Mouse aortic endothelial cell proteome after seeding on lactadherin, collagen I or with soluble VEGF at 1 h and 24 h

Mouse aortic endothelial cells were serum-starved, detached with trypsin and reseeded for 1 or 24 hours onto wells coated with recombinant lactadherin or collagen I, or into medium containing soluble lactadherin, collagen I or VEGF. Controls were seeded on uncoated tissue-culture plastic for the same times. Lactadherin (MFGE8) is a secreted glycoprotein that binds αv integrins through an RGD motif and phosphatidylserine, and it accumulates in the extracellular matrix of the ageing heart.

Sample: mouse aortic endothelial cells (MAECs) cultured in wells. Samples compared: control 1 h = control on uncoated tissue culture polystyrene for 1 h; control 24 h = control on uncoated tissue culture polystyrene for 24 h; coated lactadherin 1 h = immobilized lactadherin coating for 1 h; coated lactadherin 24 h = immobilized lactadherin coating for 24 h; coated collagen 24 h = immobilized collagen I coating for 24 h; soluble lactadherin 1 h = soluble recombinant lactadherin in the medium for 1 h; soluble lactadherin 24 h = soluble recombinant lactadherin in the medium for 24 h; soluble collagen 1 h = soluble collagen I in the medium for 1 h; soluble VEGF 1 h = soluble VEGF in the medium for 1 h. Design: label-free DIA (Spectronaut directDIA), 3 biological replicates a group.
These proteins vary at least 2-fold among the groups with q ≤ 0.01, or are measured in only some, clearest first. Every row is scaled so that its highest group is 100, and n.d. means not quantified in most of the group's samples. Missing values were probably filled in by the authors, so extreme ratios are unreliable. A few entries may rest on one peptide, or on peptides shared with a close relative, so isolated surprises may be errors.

Gene	Accession	Name	control 1 h	control 24 h	coated lactadherin 1 h	coated lactadherin 24 h	coated collagen 24 h	soluble lactadherin 1 h	soluble lactadherin 24 h	soluble collagen 1 h	soluble VEGF 1 h
Fos	P01101	Protein c-Fos	67	14	90	4	7	52	7	48	100
Nr4a1	P12813	Nuclear receptor subfamily 4 group A member 1	26	5	59	<1	4	16	n.d.	55	100
Fosb	P13346	Protein FosB	9	7	100	23	36	11	13	17	51
Ptgs2	Q05769	Prostaglandin G/H synthase 2	12	8	59	40	30	11	12	25	100
Jun	P05627	Transcription factor Jun	80	15	62	17	21	76	13	73	100
Adamts1	P97857	A disintegrin and metalloproteinase with thrombospondin motifs 1	34	14	56	14	9	46	18	83	100
Itga2	Q62469	Integrin alpha-2	100	68	66	24	22	80	66	97	96
C3	P01027	Complement C3	75	19	59	25	20	91	19	87	100
Col4a1	P02463	Collagen alpha-1(IV) chain	25	67	33	100	40	34	79	26	24
Tspan6	O70401	Tetraspanin-6	88	54	100	44	28	83	45	92	96
Slc4a7	Q8BTY2	Sodium bicarbonate cotransporter 3	34	99	22	59	57	31	100	31	32
Slc12a2	P55012	Solute carrier family 12 member 2	43	57	31	100	90	42	61	43	40
Kif22	Q3V300	Kinesin-like protein KIF22	29	97	36	84	35	19	100	28	20
Btg2	Q04211	Protein BTG2	100	15	87	14	15	89	11	58	100
Nusap1	Q9ERH4	Nucleolar and spindle-associated protein 1	36	100	42	68	36	39	95	36	39
Id1	P20067	DNA-binding protein inhibitor ID-1	16	6	100	30	36	7	26	32	18
Nptx1	Q62443	Neuronal pentraxin-1	24	37	35	97	100	28	45	34	26
Pbk	Q9JJ78	Lymphokine-activated killer T-cell-originated protein kinase	44	100	52	71	34	44	92	35	45
Aurkb	O70126	Aurora kinase B	35	100	36	82	42	35	96	37	35
Robo4	Q8C310	Roundabout homolog 4	29	67	28	100	68	31	77	37	31
Tpx2	A2APB8	Targeting protein for Xklp2	41	100	40	68	36	37	100	35	38
Tfrc	Q62351	Transferrin receptor protein 1	91	88	40	83	37	83	84	90	100
Cdh13	Q9WTR5	Cadherin-13	72	48	20	100	50	46	46	55	58
Junb	P09450	Transcription factor JunB	46	20	100	24	35	50	18	56	70
Ndc80	Q9D0F1	Kinetochore protein NDC80 homolog	31	84	37	75	45	39	100	28	37
Kif2c	Q922S8	Kinesin-like protein KIF2C	32	86	40	82	43	31	100	27	34
Ccna2	P51943	Cyclin-A2	46	100	51	85	39	47	99	41	43
Anln	Q8K298	Anillin	49	96	42	87	42	44	100	40	35
Cemip2	Q5FWI3	Cell surface hyaluronidase	92	76	67	42	46	100	72	99	91
Nrp1	P97333	Neuropilin-1	95	42	47	31	34	88	43	72	100
Top2a	Q01320	DNA topoisomerase 2-alpha	41	100	48	97	56	41	90	42	42
Col18a1	P39061	Collagen alpha-1(XVIII) chain	35	59	33	100	62	37	66	33	33
Racgap1	Q9WVM1	Rac GTPase-activating protein 1	32	100	36	53	26	45	76	35	32
Igfbp3	P47878	Insulin-like growth factor-binding protein 3	74	41	100	74	23	57	40	100	84
Ckap2	Q3V1H1	Cytoskeleton-associated protein 2	38	85	49	84	44	30	100	41	34
Rrm2	P11157	Ribonucleoside-diphosphate reductase subunit M2	28	73	45	100	38	42	79	51	36
Kif11	Q6P9P6	Kinesin-like protein KIF11	45	97	45	87	45	48	100	36	42
Adgrl4	Q923X1	Adhesion G protein-coupled receptor L4	25	41	17	49	100	27	51	29	32
Col23a1	Q8K4G2	Collagen alpha-1(XXIII) chain	58	29	63	19	25	100	31	64	57
Klf4	Q60793	Krueppel-like factor 4	37	35	100	55	47	41	33	77	81
Fosl2	P47930	Fos-related antigen 2	36	41	80	50	28	35	43	39	100
Ldlr	P35951	Low-density lipoprotein receptor	60	63	34	100	34	57	65	59	61
Ahr	P30561	Aryl hydrocarbon receptor	94	55	83	46	60	100	56	87	88
Grb10	Q60760	Growth factor receptor-bound protein 10	82	59	93	42	53	100	52	91	87
Odc1	P00860	Ornithine decarboxylase	38	59	44	100	39	24	66	55	59
Tmem176a	Q9DCS1	Transmembrane protein 176A	69	35	84	24	27	100	41	89	95
Gtse1	Q8R080	G2 and S phase-expressed protein 1	31	100	35	67	35	33	71	34	28
Plk2	P53351	Serine/threonine-protein kinase PLK2	81	37	62	25	34	100	31	65	74
Stab1	Q8R4Y4	Stabilin-1	70	81	40	52	33	76	100	86	57
Sort1	Q6PHU5	Sortilin	88	56	28	37	57	63	67	77	100
Lig1	P37913	DNA ligase 1	52	97	59	95	54	52	100	54	50
Mastl	Q8C0P0	Serine/threonine-protein kinase greatwall	27	100	38	80	38	47	95	34	28
Kif4	P33174	Chromosome-associated kinesin KIF4	42	100	50	78	41	51	93	49	39
Sult1a1	P52840	Sulfotransferase 1A1	63	21	51	32	22	97	53	92	100
Stab2	Q8R4U0	Stabilin-2	76	100	52	40	47	71	96	68	67
Enpp5	Q9EQG7	Ectonucleotide pyrophosphatase/phosphodiesterase family member 5	78	63	83	47	75	91	58	100	82
Eln	P54320	Elastin	61	39	69	27	60	100	44	91	93
Spc25	Q3UA16	Kinetochore protein Spc25	24	75	37	69	36	32	100	30	31
Tmem176b	Q9R1Q6	Transmembrane protein 176B	86	34	77	36	33	100	31	91	74
Itga6	Q61739	Integrin alpha-6	79	88	48	92	98	60	100	73	71
Hes1	P35428	Transcription factor HES-1	38	22	100	40	30	61	33	37	38
Q3UST5	Q3UST5	UPF0764 protein C16orf89 homolog	80	46	100	46	42	87	30	76	87
Ets2	P15037	Protein C-ets-2	71	53	52	41	49	82	51	63	100
Ndrg1	Q62433	Protein NDRG1	44	62	45	100	69	45	73	58	45
Spc24	Q9D083	Kinetochore protein Spc24	33	87	48	71	43	40	100	20	47
Tubb5	P99024	Tubulin beta-5 chain	75	39	100	99	78	29	98	76	90
Gmnn	O88513	Geminin	20	74	45	100	40	45	77	29	24
Sema6a	O35464	Semaphorin-6A	81	79	97	29	53	100	99	88	81
Nid1	P10493	Nidogen-1	45	61	47	100	68	36	86	50	56
Il16	O54824	Pro-interleukin-16	23	95	39	79	46	25	100	28	32
Col4a2	P08122	Collagen alpha-2(IV) chain	47	85	46	100	56	62	99	46	44
Tacc3	Q9JJ11	Transforming acidic coiled-coil-containing protein 3	36	96	66	84	42	38	100	36	41
Gja1	P23242	Gap junction alpha-1 protein	60	68	75	90	35	69	71	82	100
Rgcc	Q9DBX1	Regulator of cell cycle RGCC	65	45	83	28	100	98	54	85	75
Bub3	Q9WVA3	Mitotic checkpoint protein BUB3	56	60	40	84	100	29	56	44	55
Kif23	E9Q5G3	Kinesin-like protein KIF23	50	100	40	71	43	45	94	40	48
Slc14a1	Q8VHL0	Urea transporter 1	35	41	48	81	100	30	48	54	43
Olfm2	Q8BM13	Noelin-2	84	48	85	42	54	100	45	83	88
Spen	Q62504	Msx2-interacting protein	66	47	35	100	82	32	55	42	50
Sh3gl1	Q62419	Endophilin-A2	46	34	37	30	29	50	36	100	37
Ckap2l	Q7TS74	Cytoskeleton-associated protein 2-like	40	100	57	64	39	33	81	39	35
Cd109	Q8R422	CD109 antigen	94	73	36	99	83	62	73	74	100
Nrp2	O35375	Neuropilin-2	92	61	71	48	47	81	56	88	100
Polr3b	P59470	DNA-directed RNA polymerase III subunit RPC2	72	69	70	93	100	38	76	68	75
Cr1l	Q64735	Complement component receptor 1-like protein	100	62	42	38	40	68	68	86	73
Ttyh3	Q6P5F7	Protein tweety homolog 3	74	40	100	34	37	73	44	65	76
Golm1	Q91XA2	Golgi membrane protein 1	91	48	100	54	48	70	38	68	75
Flt4	P35917	Vascular endothelial growth factor receptor 3	89	63	70	41	40	100	57	80	89
Ndufs6	P52503	NADH dehydrogenase [ubiquinone] iron-sulfur protein 6, mitochondrial	43	32	50	29	33	41	32	100	41
Mthfd2	P18155	Bifunctional methylenetetrahydrofolate dehydrogenase/cyclohydrolase, mitochondrial	59	100	72	87	48	75	91	58	58
Txnip	Q8BG60	Thioredoxin-interacting protein	43	82	36	100	69	42	87	48	39
Pnpla2	Q8BJ56	Patatin-like phospholipase domain-containing protein 2	69	65	58	100	86	65	68	35	55
Kalrn	A2CG49	Kalirin	100	64	98	47	55	92	61	84	98
Dlgap5	Q8K4R9	Disks large-associated protein 5	48	93	68	100	55	46	100	45	47
Pclaf	Q9CQX4	PCNA-associated factor	41	83	51	100	41	42	86	40	44
Mydgf	Q9CPT4	Myeloid-derived growth factor	76	48	65	99	100	31	86	49	81
Pttg1ip	Q8R143	Pituitary tumor-transforming gene 1 protein-interacting protein	48	43	47	40	46	50	35	100	54
Uhrf1	Q8VDF2	E3 ubiquitin-protein ligase UHRF1	50	89	63	100	43	65	74	46	60
Cdk1	P11440	Cyclin-dependent kinase 1	53	88	70	81	44	60	100	57	57
Knstrn	Q9D9Z1	Small kinetochore-associated protein	39	100	42	86	38	42	99	51	34
Rnf13	O54965	E3 ubiquitin-protein ligase RNF13	86	54	95	56	57	91	45	100	87
Trim47	Q8C0E3	E3 ubiquitin-protein ligase TRIM47	41	38	71	56	66	100	41	43	47
Ca5b	Q9QZA0	Carbonic anhydrase 5B, mitochondrial	72	47	97	100	92	83	46	74	97
Tk1	P04184	Thymidine kinase, cytosolic	46	88	49	100	47	45	100	44	42
Ifitm3	Q9CQW9	Interferon-induced transmembrane protein 3	88	49	97	65	61	98	52	96	100
Sypl1	O09117	Synaptophysin-like protein 1	50	58	47	66	76	49	61	100	58
Raet1c	O08604	Retinoic acid early-inducible protein 1-gamma	100	98	44	52	82	70	97	97	86
Plekha1	Q8BUL6	Pleckstrin homology domain-containing family A member 1	65	98	44	85	100	57	77	53	61
Xdh	Q00519	Xanthine dehydrogenase/oxidase	82	49	63	43	51	73	52	83	100
Trim16	Q99PP9	Tripartite motif-containing protein 16	49	50	58	100	49	44	61	41	50
Ube2c	Q9D1C1	Ubiquitin-conjugating enzyme E2 C	43	89	61	95	55	57	100	69	48
Fam151a	Q8QZW3	Protein FAM151A	86	93	54	39	88	100	85	84	90
Adcy4	Q91WF3	Adenylate cyclase type 4	66	52	68	83	100	49	59	48	57
Slc8a1	P70414	Sodium/calcium exchanger 1	73	62	89	45	52	100	43	90	78
Cdc42se2	Q8BGH7	CDC42 small effector protein 2	51	92	64	74	70	69	100	48	50
Mndal	D0QMC3	Myeloid cell nuclear differentiation antigen-like protein	56	66	54	62	100	57	69	46	59
Clic5	Q8BXK9	Chloride intracellular channel protein 5	46	63	64	89	100	50	65	38	51
Akap12	Q9WTQ5	A-kinase anchor protein 12	76	90	72	76	49	100	81	91	97
Ednrb	P48302	Endothelin receptor type B	88	99	100	48	41	74	86	99	97
Timeless	Q9R1X4	Protein timeless homolog	53	79	59	98	57	50	100	51	63
Thsd1	Q9JM61	Thrombospondin type-1 domain-containing protein 1	81	74	68	42	55	100	60	83	87
Vwf	Q8CIZ8	von Willebrand factor	94	58	80	48	62	74	58	100	92
Zfp36l1	P23950	mRNA decay activator protein ZFP36L1	69	55	81	46	58	70	56	100	90
Erap1	Q9EQH2	Endoplasmic reticulum aminopeptidase 1	78	59	49	88	100	59	65	71	78
Hspa1b/Hspa1a	P17879	Heat shock 70 kDa protein 1B	55	48	58	100	90	60	54	56	48
Pkn3	Q8K045	Serine/threonine-protein kinase N3	65	66	51	100	80	64	64	51	48
Slc7a1	Q09143	High affinity cationic amino acid transporter 1	63	89	66	100	48	57	83	53	73
Hells	Q60848	Lymphocyte-specific helicase	46	75	65	100	59	64	85	59	63
Exoc3l1	Q8BI71	Exocyst complex component 3-like protein	50	62	81	74	100	41	78	59	69
Rdh12	Q8BYK4	Retinol dehydrogenase 12	71	100	46	67	90	48	71	55	50
Ifi27l2b	Q8VC49	Interferon alpha-inducible protein 27-like protein 2B	94	52	60	44	100	86	43	90	75
Tgfb1	P04202	Transforming growth factor beta-1 proprotein	91	67	78	50	61	88	60	100	99
Morf4l2	Q9R0Q4	Mortality factor 4-like protein 2	55	51	67	100	79	47	85	60	53
Rps8	P62242	Small ribosomal subunit protein eS8	54	47	50	77	70	60	51	100	57
Nedd9	O35177	Enhancer of filamentation 1	62	68	81	60	69	66	45	93	100
Impact	O55091	Protein IMPACT	81	67	100	49	49	79	60	74	82
Gnl2	Q99LH1	Nucleolar GTP-binding protein 2	71	56	80	100	67	65	47	73	50
Ggta1	P23336	N-acetyllactosaminide alpha-1,3-galactosyltransferase	69	63	81	46	56	100	49	73	71
Acox1	Q9R0H0	Peroxisomal acyl-coenzyme A oxidase 1	68	67	63	86	100	49	74	70	64
Galnt18	Q8K1B9	Polypeptide N-acetylgalactosaminyltransferase 18	100	91	56	46	66	68	75	73	86
F8	Q06194	Coagulation factor VIII	61	87	50	79	71	62	100	70	53
N4bp3	Q8C7U1	NEDD4-binding protein 3	48	73	63	94	88	51	100	59	55
Procr	Q64695	Endothelial protein C receptor	57	100	50	93	70	62	94	48	51
Fas	P25446	Tumor necrosis factor receptor superfamily member 6	90	53	93	49	52	100	60	61	87

Immediate-early gene products such as Fos, Nr4a1, Jun and Btg2 are highest in the 1-hour groups, consistent with a response to fresh detachment and reseeding rather than to any one coating. Mitotic proteins including Aurkb, Tpx2, Ccna2 and Kif2c are highest at 24 hours in the control and lactadherin groups but lower on collagen I at the same time. Because time since seeding drives much of the variation, groups are best compared within the same time point. The three replicates per group are separate cultures of a single commercial cell line, not cells from different animals.